Proteome of p53-deficient mouse embryonic fibroblasts with control shRNA or either of two Ube2d3 shRNAs

UBE2D3 is a ubiquitin-conjugating (E2) enzyme that works with many E3 ligases and is highly promiscuous in vitro, so its substrates in cells are poorly defined. Here, mouse embryonic fibroblasts lacking p53 and endogenous Trf2 but carrying a temperature-sensitive TRF2 allele were kept at 32 °C, where TRF2 is functional. The cells received a control shRNA or one of two independent shRNAs against Ube2d3. The first Ube2d3 shRNA was delivered by a retroviral vector and the second by a lentiviral vector.

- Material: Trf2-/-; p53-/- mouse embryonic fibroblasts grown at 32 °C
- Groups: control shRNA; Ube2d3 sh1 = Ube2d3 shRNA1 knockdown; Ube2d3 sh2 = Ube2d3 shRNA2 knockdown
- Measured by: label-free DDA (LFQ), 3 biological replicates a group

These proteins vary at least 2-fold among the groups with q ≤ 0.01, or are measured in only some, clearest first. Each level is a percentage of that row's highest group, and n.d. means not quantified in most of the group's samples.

gene name	description	control shRNA	Ube2d3 sh1	Ube2d3 sh2
Aldh1a7	Aldehyde dehydrogenase, cytosolic 1	100	29	60
Fv4	MLV-related proviral Env polyprotein	24	32	100
Ephx1	Epoxide hydrolase 1	57	36	100
Ca5b	Carbonic anhydrase 5B, mitochondrial	45	36	100
Thbs1	Thrombospondin-1	75	38	100
Gsta4	Glutathione S-transferase A4	53	43	100
Gcdh	Glutaryl-CoA dehydrogenase, mitochondrial	77	40	100
Anxa10	Annexin A10	100	67	44
Prkar2b	cAMP-dependent protein kinase type II-beta regulatory subunit	44	45	100
Gap43	Neuromodulin	45	100	52
Crabp1	Cellular retinoic acid-binding protein 1	40	71	100
Col1a2	Collagen alpha-2(I) chain	62	44	100
Aldh1a1	Aldehyde dehydrogenase 1A1	100	43	41
Sqor	Sulfide:quinone oxidoreductase, mitochondrial	68	41	100
Nqo1	NAD(P)H dehydrogenase [quinone] 1	50	47	100
Aldh1l2	Mitochondrial 10-formyltetrahydrofolate dehydrogenase	53	48	100
Lamc1	Laminin subunit gamma-1	47	52	100
Gstm1	Glutathione S-transferase Mu 1	50	49	100
Mospd2	Motile sperm domain-containing protein 2	100	85	43
Terf2	Telomeric repeat-binding factor 2	81	100	42
Col6a2	Collagen alpha-2(VI) chain	47	44	100
Aqp1	Aquaporin-1	44	n.d.	100
Niban1	Protein Niban 1	78	50	100
Bpgm	Bisphosphoglycerate mutase	53	45	100

The retinoid-metabolism enzymes Aldh1a1 and Aldh1a7 are highest in control cells, while the retinoic acid-binding protein Crabp1 rises with both Ube2d3 shRNAs. This points to altered retinoid handling when UBE2D3 is depleted. Several detoxification enzymes, such as Nqo1, Gsta4, Gstm1 and Ephx1, peak only with the second shRNA and not the first, so they may reflect that shRNA or its lentiviral vector rather than loss of UBE2D3.